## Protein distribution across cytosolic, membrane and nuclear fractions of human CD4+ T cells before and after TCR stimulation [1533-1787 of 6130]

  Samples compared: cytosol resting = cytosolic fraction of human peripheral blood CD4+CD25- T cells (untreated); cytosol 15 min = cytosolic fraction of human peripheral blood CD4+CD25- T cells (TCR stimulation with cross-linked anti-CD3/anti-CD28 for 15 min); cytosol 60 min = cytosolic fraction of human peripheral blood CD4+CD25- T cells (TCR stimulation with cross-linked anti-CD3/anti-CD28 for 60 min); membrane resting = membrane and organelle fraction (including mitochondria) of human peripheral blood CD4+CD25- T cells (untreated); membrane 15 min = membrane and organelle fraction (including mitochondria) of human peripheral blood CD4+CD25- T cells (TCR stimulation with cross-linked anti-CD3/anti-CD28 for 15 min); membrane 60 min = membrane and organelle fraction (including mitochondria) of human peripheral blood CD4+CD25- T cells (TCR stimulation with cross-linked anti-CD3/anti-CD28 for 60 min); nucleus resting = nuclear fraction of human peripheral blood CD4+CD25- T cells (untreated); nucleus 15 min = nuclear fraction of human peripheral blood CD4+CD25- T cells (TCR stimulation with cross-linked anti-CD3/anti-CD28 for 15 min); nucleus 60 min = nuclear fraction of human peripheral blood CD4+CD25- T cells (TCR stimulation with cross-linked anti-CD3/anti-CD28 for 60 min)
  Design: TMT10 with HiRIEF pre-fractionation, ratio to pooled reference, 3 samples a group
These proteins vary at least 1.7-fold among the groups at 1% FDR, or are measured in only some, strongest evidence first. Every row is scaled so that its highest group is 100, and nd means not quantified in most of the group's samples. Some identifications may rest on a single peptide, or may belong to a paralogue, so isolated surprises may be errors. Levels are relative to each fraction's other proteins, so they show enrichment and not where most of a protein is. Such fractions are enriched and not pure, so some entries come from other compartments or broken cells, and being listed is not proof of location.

gene,description,cytosol resting,cytosol 15 min,cytosol 60 min,membrane resting,membrane 15 min,membrane 60 min,nucleus resting,nucleus 15 min,nucleus 60 min
SEC61A1,Protein transport protein Sec61 subunit alpha isoform 1,15,17,17,99,87,100,46,50,45
PLCL2,Inactive phospholipase C-like protein 2,95,100,96,41,38,35,20,24,22
HADHB,"Trifunctional enzyme subunit beta, mitochondrial",22,21,21,98,94,100,58,57,54
NSDHL,"Sterol-4-alpha-carboxylate 3-dehydrogenase, decarboxylating",16,16,18,89,83,100,37,40,32
ACADM,"Medium-chain specific acyl-CoA dehydrogenase, mitochondrial",22,21,20,97,94,100,41,40,32
PGRMC2,Membrane-associated progesterone receptor component 2,26,26,25,94,85,100,46,44,36
NRDC,Nardilysin,97,100,92,29,31,25,18,19,29
CAPNS1,Calpain small subunit 1,100,100,99,32,30,26,24,24,25
PPP2R5E,Serine/threonine-protein phosphatase 2A 56 kDa regulatory subunit epsilon isoform,100,95,97,29,28,21,20,18,23
GSDMB,Gasdermin-B,94,100,95,28,28,23,22,17,24
ACTG1,actin gamma 1,86,81,100,26,24,21,31,33,39
POLG2,DNA polymerase subunit gamma-2,17,19,16,77,74,79,97,76,100
ASAP1,"ArfGAP with SH3 domain, ankyrin repeat and PH domain 1",100,96,100,30,29,26,25,23,25
THEMIS,Protein THEMIS,98,98,100,29,29,25,19,22,25
ECI2,enoyl-CoA delta isomerase 2,17,22,17,90,84,100,41,39,36
MALT1,Mucosa-associated lymphoid tissue lymphoma translocation protein 1,98,100,95,31,30,29,20,21,31
YWHAH,14-3-3 protein eta,98,100,94,32,32,30,24,24,31
MT-ND3,NADH-ubiquinone oxidoreductase chain 3,29,28,31,77,73,100,27,32,9
FBP1,"Fructose-1,6-bisphosphatase 1",100,100,100,26,25,18,14,15,21
TARS1,"Threonine--tRNA ligase 1, cytoplasmic",97,97,100,29,28,24,26,24,31
COX19,Cytochrome c oxidase assembly protein COX19,20,18,18,100,84,91,31,35,25
ST13,Hsc70-interacting protein,98,100,98,42,41,36,21,23,25
TOMM70,Mitochondrial import receptor subunit TOM70,21,21,20,90,92,100,40,47,33
MRPL47,Large ribosomal subunit protein uL29m,22,18,21,85,89,100,46,49,38
PPM1B,Protein phosphatase 1B,94,87,100,29,30,22,22,17,22
SEC63,Translocation protein SEC63 homolog,24,24,23,92,89,100,43,43,33
SMARCD1,SWI/SNF-related matrix-associated actin-dependent regulator of chromatin subfamily D member 1,17,16,16,36,38,41,71,81,100
PDHA1,"Pyruvate dehydrogenase E1 component subunit alpha, somatic form, mitochondrial",24,27,25,97,91,100,43,45,35
SPAG7,Sperm-associated antigen 7,99,100,98,40,41,37,23,21,22
TMX4,Thioredoxin-related transmembrane protein 4,20,21,22,88,89,100,45,46,40
ATL2,Atlastin-2,20,20,17,90,88,100,44,42,47
PTRH2,"Peptidyl-tRNA hydrolase 2, mitochondrial",9,10,11,86,88,100,43,44,42
CAMK2D,Calcium/calmodulin-dependent protein kinase type II subunit delta,99,100,98,41,41,35,23,28,30
NFKB2,Nuclear factor NF-kappa-B p100 subunit,97,100,93,26,26,22,25,24,34
CGGBP1,CGG triplet repeat-binding protein 1,19,18,19,25,24,25,84,81,100
UBA1,Ubiquitin-like modifier-activating enzyme 1,99,100,100,32,32,29,25,27,32
ZSCAN25,zinc finger and SCAN domain containing 25,19,20,18,35,37,43,97,88,100
XPNPEP1,Xaa-Pro aminopeptidase 1,98,97,100,30,30,24,24,22,29
PARP10,poly(ADP-ribose) polymerase family member 10,95,100,95,28,27,22,26,29,29
ZNF3,Zinc finger protein 3,12,12,19,57,60,60,100,86,90
FBXO2,F-box only protein 2,100,96,100,29,28,25,22,19,24
APMAP,Adipocyte plasma membrane-associated protein,23,24,24,100,91,97,46,46,41
PAFAH1B2,Platelet-activating factor acetylhydrolase IB subunit alpha2,96,100,91,24,27,20,26,21,25
HDAC2,Histone deacetylase 2,22,20,22,32,30,34,75,76,100
FARSA,Phenylalanine--tRNA ligase alpha subunit,94,91,100,33,31,26,25,25,30
TMEM223,Transmembrane protein 223,14,12,16,83,78,100,29,27,22
YWHAG,14-3-3 protein gamma,98,100,98,34,37,32,26,24,29
CAST,calpastatin,95,100,94,33,34,28,22,19,29
CHCHD2,Coiled-coil-helix-coiled-coil-helix domain-containing protein 2,16,17,16,75,78,100,28,27,9
RPS6KA3,Ribosomal protein S6 kinase alpha-3,99,97,100,27,28,23,25,23,28
SLC25A1,"Tricarboxylate transport protein, mitochondrial",19,20,19,90,78,100,46,49,46
MMUT,"Methylmalonyl-CoA mutase, mitochondrial",18,18,19,100,97,93,35,37,29
PPP5C,protein phosphatase 5 catalytic subunit,99,100,98,30,31,23,22,21,25
GTPBP10,GTP-binding protein 10,17,18,19,81,76,88,94,84,100
VPS50,Syndetin,94,98,100,32,32,25,24,24,29
ZMYM3,Zinc finger MYM-type protein 3,19,17,19,20,21,21,98,88,100
ROCK1,Rho-associated protein kinase 1,97,100,97,28,29,24,25,23,27
CARD11,Caspase recruitment domain-containing protein 11,100,99,98,32,34,29,27,25,30
ABCF3,ATP-binding cassette sub-family F member 3,100,100,95,28,29,24,20,23,21
RNF25,E3 ubiquitin-protein ligase RNF25,95,100,93,39,36,37,26,30,24
OGFR,Opioid growth factor receptor,100,97,98,36,38,33,28,23,24
FCHO1,FCH domain only 1,97,100,98,36,36,28,24,24,24
CYP51A1,Lanosterol 14-alpha demethylase,14,15,15,95,90,100,30,38,24
APIP,Methylthioribulose-1-phosphate dehydratase,100,100,92,36,38,33,24,24,25
UQCRH,"Cytochrome b-c1 complex subunit 6, mitochondrial",15,14,13,77,87,100,37,38,28
CCDC137,Coiled-coil domain-containing protein 137,21,19,21,39,39,39,80,74,100
NDUFS3,"NADH dehydrogenase [ubiquinone] iron-sulfur protein 3, mitochondrial",22,24,21,91,87,100,40,42,38
RABEPK,Rab9 effector protein with kelch motifs,100,99,97,27,28,23,25,23,31
PPP6R3,protein phosphatase 6 regulatory subunit 3,97,100,97,38,39,35,27,25,27
MTX2,Metaxin-2,16,18,18,89,83,100,56,54,49
GPD2,"Glycerol-3-phosphate dehydrogenase, mitochondrial",22,23,23,90,81,100,40,44,36
PSMD10,26S proteasome non-ATPase regulatory subunit 10,95,93,100,26,24,20,16,19,24
THEM4,Acyl-coenzyme A thioesterase THEM4,18,20,18,87,88,100,34,37,28
MAPKAPK2,MAP kinase-activated protein kinase 2,100,100,96,28,28,21,23,24,26
CMC4,Cx9C motif-containing protein 4,11,12,13,100,90,88,31,29,20
ISCA2,"Iron-sulfur cluster assembly 2 homolog, mitochondrial",16,18,18,89,87,100,32,35,22
ANXA7,Annexin A7,97,100,99,32,30,26,25,25,31
AARS2,"Alanine--tRNA ligase, mitochondrial",21,22,21,93,89,100,44,44,44
PLAUR,Urokinase plasminogen activator surface receptor,18,18,14,93,90,100,39,32,31
RPS11,Small ribosomal subunit protein uS17,99,100,100,31,30,25,28,29,33
RGCC,Regulator of cell cycle RGCC,96,100,96,32,39,32,21,20,23
MBD4,Methyl-CpG-binding domain protein 4,17,13,16,23,24,29,99,95,100
NAP1L1,nucleosome assembly protein 1 like 1,86,93,100,28,27,24,25,28,34
CHRAC1,chromatin accessibility complex 1,97,97,85,23,23,17,67,53,100
SEC23IP,SEC23-interacting protein,98,100,97,44,44,42,26,27,27
POLR2I,DNA-directed RNA polymerase II subunit RPB9,21,21,19,19,20,21,100,76,95
PAK2,Serine/threonine-protein kinase PAK 2,99,100,98,28,28,22,24,24,31
LYPLA2,Acyl-protein thioesterase 2,97,97,100,27,27,19,28,28,34
ICE1,Little elongation complex subunit 1,10,10,10,15,12,15,85,76,100
PRDX3,"Thioredoxin-dependent peroxide reductase, mitochondrial",20,21,21,100,90,92,34,36,29
PAPD4,PAP associated domain containing 4,14,14,15,14,16,16,79,72,100
RASSF2,Ras association domain-containing protein 2,93,100,97,28,28,21,24,22,30
C1GALT1,Glycoprotein-N-acetylgalactosamine 3-beta-galactosyltransferase 1,15,17,15,87,86,100,37,35,26
TRAF2,TNF receptor-associated factor 2,99,100,96,32,31,28,20,23,26
OGA,Protein O-GlcNAcase,97,100,93,35,34,31,26,27,28
NDUFS6,"NADH dehydrogenase [ubiquinone] iron-sulfur protein 6, mitochondrial",15,17,15,88,84,100,37,35,28
RARS2,"Probable arginine--tRNA ligase, mitochondrial",19,18,19,98,85,100,41,48,40
ATP5F1D,"ATP synthase F(1) complex subunit delta, mitochondrial",20,16,20,86,89,100,36,36,29
PTPN23,Tyrosine-protein phosphatase non-receptor type 23,98,97,100,31,28,26,24,25,29
ARHGAP4,Rho GTPase activating protein 4,96,96,100,29,27,22,23,24,28
SFXN1,Sideroflexin-1,25,25,25,92,93,100,50,47,43
FAM3C,Protein FAM3C,17,19,20,94,89,100,39,42,48
DPH6,Diphthine--ammonia ligase,97,100,92,24,22,16,15,18,24
ACAT2,"Acetyl-CoA acetyltransferase, cytosolic",100,95,95,27,27,22,29,28,34
MVP,Major vault protein,98,100,94,31,31,27,26,24,31
MBD3,Methyl-CpG-binding domain protein 3,21,20,18,43,45,45,81,84,100
ETFB,Electron transfer flavoprotein subunit beta,23,21,22,90,91,100,46,44,47
VCPIP1,Deubiquitinating protein VCPIP1,99,99,100,39,38,34,27,27,25
CAPN2,Calpain-2 catalytic subunit,100,98,100,30,28,24,23,21,26
ARAP1,"Arf-GAP with Rho-GAP domain, ANK repeat and PH domain-containing protein 1",100,99,100,35,35,31,23,22,27
ATG7,Ubiquitin-like modifier-activating enzyme ATG7,95,84,100,26,28,22,30,28,35
PYGB,"Glycogen phosphorylase, brain form",97,100,100,29,26,20,27,24,32
GOLGA7,Golgin subfamily A member 7,24,26,28,89,88,100,44,46,43
ERBIN,erbb2 interacting protein,21,19,20,91,84,100,35,36,23
CYB5R1,NADH-cytochrome b5 reductase 1,23,23,21,91,78,100,39,42,34
MRPL2,Large ribosomal subunit protein uL2m,16,15,16,95,86,100,49,48,43
ZC3H13,Zinc finger CCCH domain-containing protein 13,14,12,13,19,23,23,70,79,100
PTBP1,Polypyrimidine tract-binding protein 1,14,16,13,28,30,30,100,78,100
CHMP6,charged multivesicular body protein 6,21,20,20,92,89,100,26,27,13
GUF1,"Translation factor GUF1, mitochondrial",19,16,20,58,53,59,79,90,100
TBC1D24,TBC1 domain family member 24,93,100,88,27,28,21,24,20,25
SRSF3,Serine/arginine-rich splicing factor 3,19,18,20,49,48,53,99,79,100
SYNE2,Nesprin-2,25,26,26,90,87,100,56,55,51
NDRG1,Protein NDRG1,98,100,97,34,32,29,25,22,29
ABCD2,ATP-binding cassette sub-family D member 2,22,23,24,94,89,100,64,59,59
PLCB2,"1-phosphatidylinositol 4,5-bisphosphate phosphodiesterase beta-2",94,100,95,35,33,31,27,27,32
EIF3I,eukaryotic translation initiation factor 3 subunit I,100,100,97,33,34,30,25,24,31
CCT6A,T-complex protein 1 subunit zeta,100,99,100,39,40,35,27,26,30
RDH11,Retinol dehydrogenase 11,13,13,13,90,80,100,35,39,34
TGFB1,Transforming growth factor beta-1 proprotein,22,23,23,92,93,100,35,35,28
TBC1D4,TBC1 domain family member 4,100,98,89,23,21,18,20,18,20
SLC2A3,"Solute carrier family 2, facilitated glucose transporter member 3",22,21,21,88,81,100,42,41,37
PGP,Glycerol-3-phosphate phosphatase,93,88,100,25,24,19,19,20,27
SMYD5,Protein-lysine N-trimethyltransferase SMYD5,94,100,98,22,22,19,24,22,32
TOR1AIP2,Torsin-1A-interacting protein 2,19,19,23,91,89,100,48,46,45
HSPA4,Heat shock 70 kDa protein 4,98,100,97,41,42,38,27,27,31
SRPRB,Signal recognition particle receptor subunit beta,15,20,19,93,89,100,39,42,32
NAMPT,Nicotinamide phosphoribosyltransferase,100,91,97,23,23,20,17,16,20
AIMP1,Aminoacyl tRNA synthase complex-interacting multifunctional protein 1,97,100,97,34,32,28,23,24,28
NDOR1,NADPH-dependent diflavin oxidoreductase 1,96,94,100,36,34,31,21,25,27
NDUFAF2,NADH dehydrogenase [ubiquinone] 1 alpha subcomplex assembly factor 2,15,13,15,84,92,100,35,39,24
RPIA,Ribose-5-phosphate isomerase,99,100,95,36,38,31,22,21,25
LMAN1,Protein ERGIC-53,26,26,26,91,88,100,43,44,40
MLEC,Malectin,19,21,20,93,92,100,43,42,35
PANK4,4'-phosphopantetheine phosphatase,99,98,100,27,26,23,22,23,30
QRSL1,"Glutamyl-tRNA(Gln) amidotransferase subunit A, mitochondrial",19,19,19,97,85,100,47,43,36
FAM175A,family with sequence similarity 175 member A,20,19,20,29,33,31,85,84,100
UNC45A,Protein unc-45 homolog A,100,97,98,26,29,23,25,24,27
ZMYM2,Zinc finger MYM-type protein 2,19,19,16,28,30,32,85,75,100
UBE3C,Ubiquitin-protein ligase E3C,92,94,100,32,30,28,24,25,27
SLMAP,Sarcolemmal membrane-associated protein,25,24,22,93,91,100,47,46,45
ANXA11,Annexin A11,98,95,100,40,40,35,26,26,31
GSKIP,GSK3B interacting protein,99,100,91,20,18,18,16,20,21
TMED5,Transmembrane emp24 domain-containing protein 5,21,22,22,95,89,100,38,38,30
NAXE,NAD(P)H-hydrate epimerase,86,100,92,48,45,41,26,21,23
DCUN1D1,DCN1-like protein 1,97,99,100,36,35,32,25,27,34
NBAS,NBAS subunit of NRZ tethering complex,23,21,22,88,83,100,40,37,29
PIK3CD,"Phosphatidylinositol 4,5-bisphosphate 3-kinase catalytic subunit delta isoform",100,100,97,30,30,25,32,31,39
EPG5,Ectopic P granules protein 5 homolog,100,96,94,35,35,33,25,27,31
CRKL,Crk-like protein,99,100,93,28,29,23,25,21,24
UBA6,Ubiquitin-like modifier-activating enzyme 6,100,96,97,31,30,28,26,27,34
ATP5ME,"ATP synthase F(0) complex subunit e, mitochondrial",20,20,21,89,82,100,39,39,32
ATP6V1C1,V-type proton ATPase subunit C 1,94,100,99,35,35,30,24,25,26
APPL1,DCC-interacting protein 13-alpha,96,100,99,28,29,22,25,24,29
EIF3M,Eukaryotic translation initiation factor 3 subunit M,100,92,93,26,25,21,23,21,23
SMARCA2,SWI/SNF-related matrix-associated actin-dependent regulator of chromatin subfamily A member 2,20,21,21,41,41,45,100,74,92
CEP120,Centrosomal protein of 120 kDa,16,15,15,14,15,15,100,90,91
ZNF622,Cytoplasmic 60S subunit biogenesis factor ZNF622,99,96,100,41,39,37,25,27,30
SMYD2,N-lysine methyltransferase SMYD2,95,100,95,30,33,26,23,29,32
BRAP,BRCA1 associated protein,95,100,88,32,32,27,26,25,32
PANK2,"Pantothenate kinase 2, mitochondrial",98,99,100,28,27,24,17,19,19
FECH,"Ferrochelatase, mitochondrial",22,24,25,93,93,100,57,58,58
SUCLA2,succinate-CoA ligase ADP-forming beta subunit,23,25,24,99,96,100,42,43,35
UQCR10,Cytochrome b-c1 complex subunit 9,16,18,21,92,93,100,71,65,75
STIP1,Stress-induced-phosphoprotein 1,95,100,97,39,39,33,28,27,31
CCNT2,Cyclin-T2,18,17,19,40,42,45,66,71,100
TRAPPC9,Trafficking protein particle complex subunit 9,95,100,97,41,38,37,27,29,28
TCEAL3,Transcription elongation factor A protein-like 3,100,96,93,35,36,33,19,19,19
SLC3A2,Amino acid transporter heavy chain SLC3A2,23,23,22,85,86,100,53,49,45
TIMM9,Mitochondrial import inner membrane translocase subunit Tim9,21,25,25,100,94,96,31,31,17
EPB41,erythrocyte membrane protein band 4.1,6,6,7,24,24,28,83,76,100
TRIP11,Thyroid receptor-interacting protein 11,26,27,28,94,89,100,39,43,33
B3GALT6,"Beta-1,3-galactosyltransferase 6",12,15,12,70,72,84,100,81,90
SNRPD3,Small nuclear ribonucleoprotein Sm D3,23,23,23,42,43,49,94,81,100
RRM2B,Ribonucleoside-diphosphate reductase subunit M2 B,98,100,99,24,23,19,24,18,28
AKT2,RAC-beta serine/threonine-protein kinase,99,100,97,32,30,28,22,20,25
MMTAG2,Multiple myeloma tumor-associated protein 2,18,16,16,29,30,34,88,72,100
MRPS15,Small ribosomal subunit protein uS15m,18,19,20,91,96,100,40,41,34
LMF1,lipase maturation factor 1,8,12,12,88,87,100,38,47,23
KRT18,"Keratin, type I cytoskeletal 18",17,18,18,20,18,20,80,69,100
CMC1,COX assembly mitochondrial protein homolog,12,14,16,93,76,100,33,38,23
SMC1B,Structural maintenance of chromosomes protein 1B,14,14,14,17,16,17,78,78,100
RRP15,RRP15-like protein,15,16,13,21,22,21,100,82,97
UTP25,U3 small nucleolar RNA-associated protein 25 homolog,18,20,20,28,28,32,75,63,100
ACSS1,"Acetyl-coenzyme A synthetase 2-like, mitochondrial",26,26,27,100,97,99,42,41,33
SLC39A7,solute carrier family 39 member 7,9,12,9,89,90,100,80,91,57
IDH3G,"Isocitrate dehydrogenase [NAD] subunit gamma, mitochondrial",23,22,20,88,86,100,39,43,28
SCAMP1,Secretory carrier-associated membrane protein 1,24,22,24,92,87,100,45,48,39
DDRGK1,DDRGK domain-containing protein 1,15,15,17,82,85,100,46,48,42
NPM1,Nucleophosmin,20,20,20,38,37,38,76,75,100
NAPRT,Nicotinate phosphoribosyltransferase,95,100,97,24,21,17,17,17,24
INPP4A,Inositol polyphosphate-4-phosphatase type I A,95,100,98,30,27,23,26,27,28
NCOA6,Nuclear receptor coactivator 6,19,18,18,21,23,25,87,68,100
ABCB7,"Iron-sulfur clusters transporter ABCB7, mitochondrial",19,19,19,96,85,100,39,44,38
ASPH,Aspartyl/asparaginyl beta-hydroxylase,25,24,23,92,91,100,71,70,79
HSPE1-MOB4,HSPE1-MOB4 readthrough,24,25,23,39,42,43,86,70,100
FLNB,Filamin-B,99,100,97,32,31,25,27,26,31
REEP5,Receptor expression-enhancing protein 5,19,18,20,87,90,100,36,40,30
RECQL5,ATP-dependent DNA helicase Q5,22,21,21,35,40,38,77,77,100
AK2,"Adenylate kinase 2, mitochondrial",24,24,24,90,93,100,39,38,32
MDN1,Midasin,23,25,26,64,65,73,100,76,95
PQBP1,Polyglutamine-binding protein 1,21,21,19,39,39,41,96,82,100
SLC35D2,solute carrier family 35 member D2,8,9,12,93,88,100,44,38,19
PPP1R9B,Neurabin-2,20,18,17,17,19,17,68,78,100
PSTPIP2,Proline-serine-threonine phosphatase-interacting protein 2,98,97,100,33,31,30,21,21,23
THEMIS2,Protein THEMIS2,100,99,100,32,33,25,32,26,35
DDAH2,Putative hydrolase DDAH2,100,97,96,35,32,28,19,22,23
SSH3,Protein phosphatase Slingshot homolog 3,99,100,97,23,27,24,15,18,28
SEH1L,Nucleoporin SEH1,19,18,20,26,27,29,72,70,100
CCDC91,Coiled-coil domain-containing protein 91,98,99,100,34,32,26,26,26,27
PITPNA,Phosphatidylinositol transfer protein alpha isoform,92,100,92,29,31,25,20,21,25
MED7,Mediator of RNA polymerase II transcription subunit 7,16,17,13,38,41,40,83,79,100
TBCD,Tubulin-specific chaperone D,91,100,95,27,26,22,28,26,37
RHOA,Transforming protein RhoA,99,100,96,40,37,33,23,22,26
VAMP3,Vesicle-associated membrane protein 3,17,21,18,96,88,100,40,42,39
AGK,acylglycerol kinase,23,25,25,95,89,100,46,47,36
ELP2,Elongator complex protein 2,95,91,100,30,30,25,23,23,24
MRPS35,Small ribosomal subunit protein mS35,21,20,19,96,90,100,52,46,41
DIMT1,Dimethyladenosine transferase,23,23,24,32,32,35,72,71,100
BLVRB,Flavin reductase (NADPH),99,99,100,29,30,23,26,30,33
PRUNE1,Exopolyphosphatase PRUNE1,100,96,99,24,24,20,15,15,18
RAB2A,Ras-related protein Rab-2A,21,20,20,87,91,100,38,39,32
RPS3,Small ribosomal subunit protein uS3,98,100,92,29,30,26,33,32,38
SF3B6,Splicing factor 3B subunit 6,23,22,23,42,44,48,92,79,100
ABRAXAS2,BRISC complex subunit Abraxas 2,94,94,100,25,24,19,22,22,22
DMAC2L,"ATP synthase subunit s, mitochondrial",17,20,18,100,81,98,39,45,31
CREBRF,CREB3 regulatory factor,12,16,15,23,20,23,85,71,100
XPO7,Exportin-7,96,100,98,26,28,22,27,27,30
PSMD3,26S proteasome non-ATPase regulatory subunit 3,97,100,99,46,45,42,28,29,30
CYRIB,CYFIP-related Rac1 interactor B,98,100,98,36,37,37,26,24,29
CRLF3,Cytokine receptor-like factor 3,100,100,100,25,26,19,21,22,22
SRSF1,Serine/arginine-rich splicing factor 1,19,18,19,37,36,41,93,76,100
PCK2,"Phosphoenolpyruvate carboxykinase [GTP], mitochondrial",20,20,22,93,87,100,41,44,39
CHUK,Inhibitor of nuclear factor kappa-B kinase subunit alpha,93,95,100,27,27,22,27,23,25
ABCE1,ATP-binding cassette sub-family E member 1,100,98,100,30,30,25,24,25,29
COX6C,Cytochrome c oxidase subunit 6C,27,23,22,97,88,100,41,41,34
DDOST,dolichyl-diphosphooligosaccharide--protein glycosyltransferase non-catalytic subunit,24,24,25,90,93,100,58,56,55
BOP1,Ribosome biogenesis protein BOP1,21,19,19,27,28,29,95,75,100
SHMT2,"Serine hydroxymethyltransferase, mitochondrial",19,20,19,100,97,89,48,52,50
PPP6R2,Serine/threonine-protein phosphatase 6 regulatory subunit 2,95,99,100,26,27,22,24,22,25
N4BP2L2,NEDD4-binding protein 2-like 2,15,11,16,17,19,19,82,61,100
MBOAT7,Membrane-bound acylglycerophosphatidylinositol O-acyltransferase MBOAT7,18,16,20,95,88,100,37,41,29
INO80E,INO80 complex subunit E,14,14,14,14,14,13,73,75,100
VPS33A,Vacuolar protein sorting-associated protein 33A,94,96,100,45,42,42,27,28,31
VPS4B,Vacuolar protein sorting-associated protein 4B,98,100,96,30,29,24,30,26,36